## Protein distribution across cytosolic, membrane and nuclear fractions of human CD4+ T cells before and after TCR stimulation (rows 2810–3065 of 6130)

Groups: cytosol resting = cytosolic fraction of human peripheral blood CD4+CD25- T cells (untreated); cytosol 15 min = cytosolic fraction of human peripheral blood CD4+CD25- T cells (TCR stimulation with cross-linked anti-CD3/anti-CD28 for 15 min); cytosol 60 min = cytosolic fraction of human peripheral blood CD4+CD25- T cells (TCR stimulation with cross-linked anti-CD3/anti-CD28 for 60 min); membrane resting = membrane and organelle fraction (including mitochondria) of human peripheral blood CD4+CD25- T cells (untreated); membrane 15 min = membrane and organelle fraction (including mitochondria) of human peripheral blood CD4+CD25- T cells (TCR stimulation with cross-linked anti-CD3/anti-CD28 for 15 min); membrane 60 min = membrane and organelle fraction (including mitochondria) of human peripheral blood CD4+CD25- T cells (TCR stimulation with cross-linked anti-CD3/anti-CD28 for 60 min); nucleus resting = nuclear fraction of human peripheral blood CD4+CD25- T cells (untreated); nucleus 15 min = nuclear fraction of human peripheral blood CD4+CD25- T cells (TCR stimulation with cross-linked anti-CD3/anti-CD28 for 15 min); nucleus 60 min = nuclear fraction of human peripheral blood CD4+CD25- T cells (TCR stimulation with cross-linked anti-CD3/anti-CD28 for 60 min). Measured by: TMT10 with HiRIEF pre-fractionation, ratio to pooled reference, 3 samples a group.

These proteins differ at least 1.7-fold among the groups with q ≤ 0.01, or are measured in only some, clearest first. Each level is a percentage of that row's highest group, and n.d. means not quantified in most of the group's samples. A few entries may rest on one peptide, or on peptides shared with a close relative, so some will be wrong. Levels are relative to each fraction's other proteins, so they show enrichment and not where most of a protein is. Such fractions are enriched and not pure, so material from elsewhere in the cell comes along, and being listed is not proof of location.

gene_name	protein	cytosol resting	cytosol 15 min	cytosol 60 min	membrane resting	membrane 15 min	membrane 60 min	nucleus resting	nucleus 15 min	nucleus 60 min
ASL	Argininosuccinate lyase	93	100	95	31	32	30	21	20	28
RASA1	Ras GTPase-activating protein 1	100	96	95	33	30	28	31	25	39
MYG1	MYG1 exonuclease	100	99	97	40	38	35	21	24	23
EIF3G	Eukaryotic translation initiation factor 3 subunit G	100	99	99	35	34	30	24	25	30
POLR1C	DNA-directed RNA polymerases I and III subunit RPAC1	34	34	33	25	25	23	68	61	100
SIRPG	Signal-regulatory protein gamma	32	33	35	100	93	98	40	39	27
MRPL11	Large ribosomal subunit protein uL11m	27	28	29	99	80	100	61	64	56
GIT2	ARF GTPase-activating protein GIT2	96	99	100	40	39	37	30	29	37
RBBP7	Histone-binding protein RBBP7	27	28	26	47	47	47	86	88	100
PSMD13	26S proteasome non-ATPase regulatory subunit 13	100	100	100	48	47	44	32	34	39
MRPS33	mitochondrial ribosomal protein S33	18	16	19	83	91	100	41	43	43
SPRYD4	SPRY domain-containing protein 4	19	18	20	97	100	95	34	35	35
SLC16A3	Monocarboxylate transporter 4	28	28	29	96	87	100	57	54	49
ATF7IP	Activating transcription factor 7-interacting protein 1	25	25	26	59	60	64	83	75	100
ATP1B3	Sodium/potassium-transporting ATPase subunit beta-3	26	27	28	94	86	100	58	56	49
FDX1	Adrenodoxin, mitochondrial	22	26	25	97	100	95	37	40	27
SLIRP	SRA stem-loop-interacting RNA-binding protein, mitochondrial	26	26	23	89	79	100	46	45	39
ADRM1	Proteasomal ubiquitin receptor ADRM1	96	95	100	45	42	39	33	34	43
GOPC	Golgi-associated PDZ and coiled-coil motif-containing protein	96	96	100	92	84	83	36	36	26
MRPS25	Small ribosomal subunit protein mS25	17	16	20	77	86	100	57	48	43
EHD4	EH domain-containing protein 4	100	99	100	37	35	31	27	29	33
SNX27	Sorting nexin-27	97	100	97	40	43	41	31	30	29
UBR2	E3 ubiquitin-protein ligase UBR2	100	99	93	44	41	40	33	29	35
TMC6	Transmembrane channel-like protein 6	27	25	23	87	94	100	41	46	45
PUDP	Pseudouridine-5'-phosphatase	91	77	100	26	27	20	18	21	30
MOB1B	MOB kinase activator 1B	99	100	98	37	36	33	33	29	32
RBM4	RNA-binding protein 4	19	14	24	44	33	30	100	73	91
EPPK1	epiplakin 1	97	99	100	26	25	21	25	22	32
PYCR2	Pyrroline-5-carboxylate reductase 2	22	20	22	48	47	51	73	81	100
SCAI	Protein SCAI	25	27	24	36	37	36	82	78	100
ARIH1	E3 ubiquitin-protein ligase ARIH1	96	97	100	41	42	40	33	28	29
SNX17	Sorting nexin-17	96	100	93	28	27	25	20	23	32
GHDC	GH3 domain-containing protein	24	23	24	85	89	100	43	45	39
MAN2A2	Alpha-mannosidase 2x	24	23	24	83	89	100	47	48	43
MRPS2	Small ribosomal subunit protein uS2m	28	28	31	92	83	100	41	42	46
TMEM41B	Transmembrane protein 41B	15	14	16	100	74	87	47	54	48
FAHD2A	Oxaloacetate tautomerase FAHD2A, mitochondrial	30	32	32	100	89	95	39	38	28
LRMP	lymphoid restricted membrane protein	22	21	21	86	83	100	43	46	44
TSPAN14	Tetraspanin-14	30	34	36	86	86	100	48	51	42
ANAPC7	Anaphase-promoting complex subunit 7	31	35	30	27	25	28	71	77	100
ZAP70	Tyrosine-protein kinase ZAP-70	100	94	93	36	39	38	30	33	37
HLA-E	HLA class I histocompatibility antigen, alpha chain E	29	29	26	85	92	100	51	55	46
FH	Fumarate hydratase, mitochondrial	29	29	31	95	90	100	38	38	30
CTDSP2	CTD small phosphatase 2	28	30	33	96	90	100	36	39	33
DEK	DEK proto-oncogene	20	19	20	23	25	26	81	99	100
LDLRAP1	Low density lipoprotein receptor adapter protein 1	98	97	100	53	43	46	28	27	24
NUP210	Nuclear pore membrane glycoprotein 210	16	16	15	36	33	38	100	89	98
RPS13	Small ribosomal subunit protein uS15	99	100	99	33	33	29	59	53	68
HDDC2	5'-deoxynucleotidase HDDC2	89	95	100	30	32	28	22	25	40
CDK10	cyclin dependent kinase 10	20	18	21	29	25	26	100	74	83
RPSA	Small ribosomal subunit protein uS2	98	100	99	36	37	33	38	36	44
MRRF	Ribosome-recycling factor, mitochondrial	24	23	23	89	92	100	69	67	59
RMND1	required for meiotic nuclear division 1 homolog	22	19	23	99	94	100	40	41	34
PGGT1B	Geranylgeranyl transferase type-1 subunit beta	86	100	87	21	20	17	17	17	24
PEPD	Xaa-Pro dipeptidase	99	97	100	32	36	29	28	28	35
PPP1R14B	Protein phosphatase 1 regulatory subunit 14B	94	100	94	31	30	24	14	18	18
ARPC2	Actin-related protein 2/3 complex subunit 2	99	99	100	31	30	27	33	34	44
OXNAD1	oxidoreductase NAD binding domain containing 1	31	25	27	95	90	100	54	56	56
PDK1	[Pyruvate dehydrogenase (acetyl-transferring)] kinase isozyme 1, mitochondrial	25	25	23	86	86	100	48	44	46
APLP2	Amyloid beta precursor like protein 2	19	21	17	81	82	91	42	61	100
TRIM27	Zinc finger protein RFP	27	30	25	39	43	44	100	78	98
CD37	Leukocyte antigen CD37	27	27	24	79	82	100	42	40	35
HDAC6	Protein deacetylase HDAC6	96	95	100	30	29	26	29	31	34
MUCL1	mucin like 1	8	6	7	7	6	6	40	36	100
MED21	Mediator of RNA polymerase II transcription subunit 21	19	19	18	42	46	47	71	75	100
TPM2	tropomyosin 2 (beta)	85	100	83	20	21	15	36	22	37
ZW10	Centromere/kinetochore protein zw10 homolog	26	24	30	91	94	100	38	40	39
GGCT	Gamma-glutamylcyclotransferase	93	100	95	25	28	20	21	22	33
GZMK	Granzyme K	31	31	33	26	26	25	78	79	100
SMAP	Small acidic protein	100	97	98	54	48	50	25	25	19
RSU1	Ras suppressor protein 1	89	100	85	33	29	28	28	28	33
CALCOCO1	Calcium-binding and coiled-coil domain-containing protein 1	99	100	97	44	46	43	28	29	35
MSRB2	Methionine-R-sulfoxide reductase B2, mitochondrial	19	21	25	95	94	100	51	50	50
PDCD7	Programmed cell death protein 7	23	20	21	35	38	42	98	83	100
SEC23A	Sec23 homolog A, coat complex II component	95	100	92	43	41	42	30	30	39
ACTR2	Actin-related protein 2	100	98	91	29	30	25	41	37	45
APOL6	Apolipoprotein L6	26	24	28	91	93	100	55	52	36
PEX3	Peroxisomal biogenesis factor 3	19	24	17	89	80	100	33	39	25
GALNT7	N-acetylgalactosaminyltransferase 7	22	20	23	100	84	98	39	39	32
ANKRD13A	Ankyrin repeat domain-containing protein 13A	96	95	100	53	50	46	37	35	39
RPE	Ribulose-phosphate 3-epimerase	97	100	91	19	23	19	20	20	16
ALDH3A2	aldehyde dehydrogenase 3 family member A2	20	19	21	96	90	100	60	53	52
ZNFX1	NFX1-type zinc finger-containing protein 1	97	100	98	35	37	32	37	40	44
LY75	Lymphocyte antigen 75	29	31	30	94	98	100	57	58	55
ABCC5	ATP-binding cassette sub-family C member 5	20	22	19	77	92	100	53	40	59
FBXL20	F-box/LRR-repeat protein 20	26	26	25	90	92	100	45	49	40
HYOU1	Hypoxia up-regulated protein 1	31	32	28	88	84	100	41	41	39
ATG2B	Autophagy-related protein 2 homolog B	99	100	97	37	41	33	31	27	38
ZRSR2	U2 small nuclear ribonucleoprotein auxiliary factor 35 kDa subunit-related protein 2	21	23	17	38	43	35	84	62	100
PRKCI	Protein kinase C iota type	98	100	91	45	46	47	24	28	28
UBE2H	Ubiquitin-conjugating enzyme E2 H	96	96	100	57	58	50	36	29	38
NPEPL1	Probable aminopeptidase NPEPL1	94	100	91	52	52	50	28	31	35
GPA33	Cell surface A33 antigen	27	27	29	94	90	100	46	49	45
LARP7	La ribonucleoprotein domain family member 7	24	22	26	48	51	52	87	94	100
FADD	FAS-associated death domain protein	100	92	88	25	27	21	39	38	42
MAGT1	Dolichyl-diphosphooligosaccharide--protein glycosyltransferase subunit MAGT1	28	29	32	92	89	100	82	82	97
TXNDC5	Thioredoxin domain-containing protein 5	31	30	30	95	87	100	49	42	42
TMX3	Protein disulfide-isomerase TMX3	25	19	21	84	85	100	40	43	37
UBE2J1	Ubiquitin-conjugating enzyme E2 J1	31	32	30	94	88	100	49	51	38
UBASH3B	Ubiquitin-associated and SH3 domain-containing protein B	96	100	94	30	31	22	30	31	34
MYO5A	myosin VA	95	100	97	27	28	22	58	44	65
PSMD1	26S proteasome non-ATPase regulatory subunit 1	100	98	99	48	47	44	32	33	36
ABAT	4-aminobutyrate aminotransferase, mitochondrial	24	26	22	99	92	100	35	39	25
EIF3D	Eukaryotic translation initiation factor 3 subunit D	97	100	96	33	35	28	28	28	33
ARL3	ADP-ribosylation factor-like protein 3	100	99	94	30	30	22	19	21	29
CAMK4	Calcium/calmodulin-dependent protein kinase type IV	99	99	100	34	33	27	33	31	38
CNPY3	Protein canopy homolog 3	31	28	30	92	82	100	40	36	26
EED	Polycomb protein EED	28	26	28	33	34	36	96	80	100
CD247	T-cell surface glycoprotein CD3 zeta chain	28	28	28	87	85	100	54	56	51
STOML2	Stomatin-like protein 2, mitochondrial	22	25	24	86	81	100	42	42	30
FAM32A	Protein FAM32A	31	28	30	35	34	35	82	61	100
LZIC	Protein LZIC	100	95	95	31	28	27	22	23	30
CYFIP2	Cytoplasmic FMR1-interacting protein 2	94	100	99	42	43	38	37	32	34
LIMS1	LIM and senescent cell antigen-like-containing domain protein 1	100	99	97	32	32	27	22	24	29
PRXL2A	Peroxiredoxin-like 2A	14	15	12	90	89	100	39	36	44
DCPS	m7GpppX diphosphatase	100	98	94	41	45	42	31	32	32
ATP6V1D	V-type proton ATPase subunit D	93	100	96	37	35	34	28	31	37
PLEKHF2	Pleckstrin homology domain-containing family F member 2	100	100	97	35	33	31	32	31	35
CDC37L1	Hsp90 co-chaperone Cdc37-like 1	98	97	100	35	38	33	32	30	35
MRPL18	Large ribosomal subunit protein uL18m	26	27	23	100	91	100	72	69	66
METTL8	methyltransferase like 8	31	28	31	72	66	75	86	76	100
CTU2	Cytoplasmic tRNA 2-thiolation protein 2	94	96	100	26	21	17	20	23	25
PCMT1	Protein-L-isoaspartate(D-aspartate) O-methyltransferase	98	99	100	42	42	36	36	32	41
GNAQ	Guanine nucleotide-binding protein G(q) subunit alpha	32	33	32	96	91	100	57	55	48
ABHD10	Palmitoyl-protein thioesterase ABHD10, mitochondrial	26	25	25	100	100	95	47	48	47
TAPBP	Tapasin	21	23	21	100	74	100	42	44	41
LMBRD2	G-protein coupled receptor-associated protein LMBRD2	26	26	24	85	86	100	39	40	35
SP1	Transcription factor Sp1	27	23	27	62	60	66	100	94	97
RBM42	RNA-binding protein 42	22	22	20	37	38	38	93	100	98
AKT1	RAC-alpha serine/threonine-protein kinase	95	100	97	26	28	24	21	22	31
ENTPD4	Ectonucleoside triphosphate diphosphohydrolase 4	24	29	25	92	94	100	48	41	34
RANGRF	Ran guanine nucleotide release factor	96	100	93	30	30	26	33	29	38
PSMD6	26S proteasome non-ATPase regulatory subunit 6	100	97	98	48	46	43	33	30	39
RPS7	ribosomal protein S7	99	100	99	35	35	32	52	52	66
NFKB1	Nuclear factor NF-kappa-B p105 subunit	93	100	93	29	28	25	35	41	51
LRRC40	Leucine-rich repeat-containing protein 40	95	100	96	34	32	30	31	27	31
TATDN3	Deoxyribonuclease TATDN3	100	99	98	46	46	38	30	23	35
ERG28	Ergosterol biosynthetic protein 28 homolog	16	15	18	85	78	100	29	27	16
GRAMD1A	Protein Aster-A	19	18	21	95	96	100	93	80	97
RPS5	ribosomal protein S5	94	100	95	32	32	27	38	36	49
SNX2	Sorting nexin-2	94	93	100	39	38	32	29	30	31
NIBAN2	Protein Niban 2	94	99	100	29	28	22	21	23	31
EXOSC10	Exosome complex component 10	27	25	28	45	46	48	76	83	100
RPS25	Small ribosomal subunit protein eS25	98	100	98	35	35	29	52	47	62
XPO4	Exportin-4	99	100	97	35	31	30	27	28	28
UBE2R2	Ubiquitin-conjugating enzyme E2 R2	94	100	99	36	40	35	16	25	15
ATPAF2	ATP synthase mitochondrial F1 complex assembly factor 2	21	24	23	90	84	100	43	40	24
ERO1A	ERO1-like protein alpha	38	37	37	91	89	100	36	38	32
ITGAM	integrin subunit alpha M	27	27	28	93	91	100	57	51	46
TBC1D9B	TBC1 domain family member 9B	94	100	98	46	48	43	30	30	36
SLC25A15	Mitochondrial ornithine transporter 1	15	19	17	100	90	100	49	36	37
BCR	Breakpoint cluster region protein	96	95	100	36	34	30	31	28	32
OSGEPL1	tRNA N6-adenosine threonylcarbamoyltransferase, mitochondrial	24	30	16	87	85	100	39	39	38
FAF1	FAS-associated factor 1	98	96	100	39	38	35	25	26	28
DGCR8	DGCR8 microprocessor complex subunit	25	24	24	43	44	46	78	78	100
CXorf38	Uncharacterized protein CXorf38	99	100	99	34	35	32	26	30	31
PPP1R16B	Protein phosphatase 1 regulatory inhibitor subunit 16B	17	15	9	70	88	100	45	46	26
C18orf8	chromosome 18 open reading frame 8	93	100	88	36	33	33	29	29	26
ACACA	Acetyl-CoA carboxylase 1	97	100	92	26	29	22	27	25	34
BCLAF1	Bcl-2-associated transcription factor 1	14	15	16	33	36	37	100	78	99
RBM8A	RNA-binding protein 8A	46	46	46	29	29	27	88	75	100
RFXANK	DNA-binding protein RFXANK	25	25	27	24	24	30	81	84	100
ACOX3	Peroxisomal acyl-coenzyme A oxidase 3	21	22	21	96	86	100	45	42	46
BRMS1L	Breast cancer metastasis-suppressor 1-like protein	19	22	23	34	37	40	75	80	100
OSTF1	Osteoclast-stimulating factor 1	92	93	100	23	22	15	31	32	38
PAXX	Protein PAXX	98	100	95	35	37	33	30	31	33
PFDN1	prefoldin subunit 1	100	98	100	33	31	29	29	23	20
COPG1	Coatomer subunit gamma-1	100	99	97	54	53	53	34	33	34
ATP11B	Phospholipid-transporting ATPase IF	27	28	27	97	92	100	39	45	40
RPS27A	Ubiquitin-ribosomal protein eS31 fusion protein	99	99	100	32	34	28	37	30	42
AUH	Methylglutaconyl-CoA hydratase, mitochondrial	25	29	25	96	83	100	44	44	36
ANKMY2	Ankyrin repeat and MYND domain-containing protein 2	92	100	94	29	30	23	26	23	24
NDUFS7	NADH:ubiquinone oxidoreductase core subunit S7	18	20	20	82	78	100	37	40	30
PCNP	PEST proteolytic signal-containing nuclear protein	98	100	92	35	36	33	29	30	31
CLEC2D	C-type lectin domain family 2 member D	19	22	21	93	88	100	49	54	50
RPL27A	Large ribosomal subunit protein uL15	91	95	100	47	46	46	36	33	42
ELK4	ETS domain-containing protein Elk-4	25	21	22	35	38	38	91	89	100
DLAT	Dihydrolipoyllysine-residue acetyltransferase component of pyruvate dehydrogenase complex, mitochondrial	31	30	29	97	90	100	48	48	43
CNPY4	Protein canopy homolog 4	28	27	28	90	89	100	40	38	29
GZMM	granzyme M	20	20	18	29	31	31	92	97	100
LRRC57	Leucine-rich repeat-containing protein 57	96	100	99	50	48	44	26	33	42
ENSP00000461324.1		28	25	26	100	96	100	49	50	44
PTCD3	Small ribosomal subunit protein mS39	28	32	30	90	93	100	47	50	38
MRPL22	Large ribosomal subunit protein uL22m	25	24	24	90	89	100	65	68	51
HNRNPH2	Heterogeneous nuclear ribonucleoprotein H2	27	26	28	42	44	47	96	87	100
MED4	Mediator of RNA polymerase II transcription subunit 4	23	21	23	46	44	48	83	76	100
TACO1	Translational activator of cytochrome c oxidase 1	22	21	25	100	85	93	37	37	27
VPS33B	Vacuolar protein sorting-associated protein 33B	95	100	93	35	38	33	27	23	24
EXOC6	Exocyst complex component 6	98	100	95	45	48	47	39	33	34
RAPGEF6	Rap guanine nucleotide exchange factor 6	95	100	97	54	55	55	32	34	33
SARM1	NAD(+) hydrolase SARM1	89	96	100	32	33	29	29	33	36
EEF1B2	Elongation factor 1-beta	99	100	98	43	41	38	26	28	33
NIF3L1	NIF3-like protein 1	96	100	95	78	76	71	34	36	32
ENSP00000479068.1	Tyrosine-protein kinase SgK223	89	95	100	40	37	31	34	34	46
CIAO3	Cytosolic iron-sulfur assembly component 3	100	99	94	31	31	31	24	28	34
HGS	Hepatocyte growth factor-regulated tyrosine kinase substrate	100	100	98	33	32	28	30	27	40
TBPL1	TATA box-binding protein-like 1	100	97	97	46	48	47	29	30	30
MTM1	Myotubularin	81	91	100	37	31	30	24	25	27
TAB2	TGF-beta-activated kinase 1 and MAP3K7-binding protein 2	93	100	92	41	33	34	26	23	30
GPR171	G-protein coupled receptor 171	30	26	33	93	96	100	45	41	40
AKAP1	A-kinase anchor protein 1, mitochondrial	27	28	26	87	82	100	40	45	35
TRAF3	TNF receptor-associated factor 3	99	100	89	39	40	46	27	33	35
NDUFAF3	NADH dehydrogenase [ubiquinone] 1 alpha subcomplex assembly factor 3	20	19	20	90	85	100	37	39	32
IREB2	Iron-responsive element-binding protein 2	97	100	99	32	30	24	29	31	33
ACYP2	Acylphosphatase-2	94	100	100	60	55	51	28	30	28
PSMC5	26S proteasome regulatory subunit 8	98	99	100	51	52	48	37	37	41
VPS26B	Vacuolar protein sorting-associated protein 26B	97	100	98	42	42	38	26	26	30
VARS1	Valine--tRNA ligase	100	99	99	36	36	32	30	30	34
ITGB2	integrin subunit beta 2	34	36	37	94	90	100	51	52	46
ATP5J2-PTCD1	ATP5J2-PTCD1 readthrough	18	17	19	89	87	100	54	56	54
ACO1	Cytoplasmic aconitate hydratase	96	100	96	29	30	26	32	32	39
MAT2B	Methionine adenosyltransferase 2 subunit beta	100	97	94	39	39	38	25	28	32
CCDC47	PAT complex subunit CCDC47	21	20	22	98	88	100	39	43	39
DNAAF5	Dynein axonemal assembly factor 5	100	97	96	42	39	35	27	30	30
NCKAP1L	Nck-associated protein 1-like	100	99	98	43	43	39	34	33	37
DCTN4	Dynactin subunit 4	95	100	100	30	30	25	38	34	40
DUSP11	RNA/RNP complex-1-interacting phosphatase	22	23	23	37	35	41	92	76	100
WDR5	WD repeat-containing protein 5	25	25	29	42	41	42	88	84	100
MAPKAPK3	MAP kinase-activated protein kinase 3	100	99	97	28	26	23	25	22	20
TTLL12	Tubulin--tyrosine ligase-like protein 12	93	91	100	37	37	34	33	29	32
RPS16	Small ribosomal subunit protein uS9	89	100	91	35	35	32	34	34	41
AIDA	Axin interactor, dorsalization-associated protein	100	98	98	39	38	35	25	31	32
PMVK	Phosphomevalonate kinase	100	94	92	31	32	28	23	27	29
RSBN1L	Lysine-specific demethylase RSBN1L	32	34	33	87	85	94	92	86	100
RFK	Riboflavin kinase	93	97	100	58	50	52	21	25	20
CD27	CD27 antigen	26	25	26	90	88	100	38	44	41
POP4	Ribonuclease P protein subunit p29	27	28	27	49	48	52	98	74	100
SMNDC1	Survival of motor neuron-related-splicing factor 30	27	28	28	32	32	33	99	90	100
PLIN3	Perilipin-3	100	99	92	36	36	33	18	17	20
ARFRP1	ADP-ribosylation factor-related protein 1	29	26	27	87	82	100	35	41	28
ENDOG	Endonuclease G, mitochondrial	23	21	25	98	79	100	66	76	62
EIF2S2	Eukaryotic translation initiation factor 2 subunit 2	97	97	100	35	34	31	47	42	61
SLC35A4	solute carrier family 35 member A4	15	18	16	97	76	100	26	31	23
DENND4C	DENN domain-containing protein 4C	92	94	100	67	62	55	37	34	32
PSMD8	26S proteasome non-ATPase regulatory subunit 8	98	97	100	48	44	45	29	31	42
IL2RG	Cytokine receptor common subunit gamma	30	31	31	93	87	100	52	49	44
PHKG2	Phosphorylase b kinase gamma catalytic chain, liver/testis isoform	100	100	99	40	39	33	34	34	39
KIAA0368		100	100	99	36	36	32	29	27	31
TMEM126A	Transmembrane protein 126A	27	30	23	89	90	100	33	35	25
ERCC2	ERCC excision repair 2, TFIIH core complex helicase subunit	27	26	29	37	36	38	79	72	100
CISD3	CDGSH iron-sulfur domain-containing protein 3, mitochondrial	23	21	28	71	72	68	83	74	100
ZFAND2B	zinc finger AN1-type containing 2B	98	100	91	52	49	51	35	30	29
SPCS3	Signal peptidase complex subunit 3	20	18	21	83	90	100	41	40	34
XRN2	5'-3' exoribonuclease 2	28	29	31	54	53	55	83	75	100
CRYL1	Lambda-crystallin homolog	97	100	93	25	23	18	23	24	33
CORO1A	Coronin-1A	93	100	90	31	30	25	26	31	30
BTLA	B- and T-lymphocyte attenuator	24	26	26	91	90	100	61	50	43
SFXN2	Sideroflexin-2	32	35	34	94	89	100	36	35	28
CALM1	calmodulin 1 (phosphorylase kinase, delta)	98	100	96	36	37	30	35	34	37
TMEM55A	transmembrane protein 55A	27	27	30	94	90	100	60	56	61
COMT	Catechol O-methyltransferase	32	31	37	95	90	100	42	47	30
TMEM106B	Transmembrane protein 106B	23	26	23	83	95	100	47	48	47
RNASEL	2-5A-dependent ribonuclease	100	98	96	38	40	36	29	27	32
BACH2	Transcription regulator protein BACH2	40	42	46	27	26	26	71	80	100
NADK2	NAD kinase 2, mitochondrial	26	28	28	100	96	97	47	41	41
PSMD2	26S proteasome non-ATPase regulatory subunit 2	97	97	100	52	50	47	32	33	35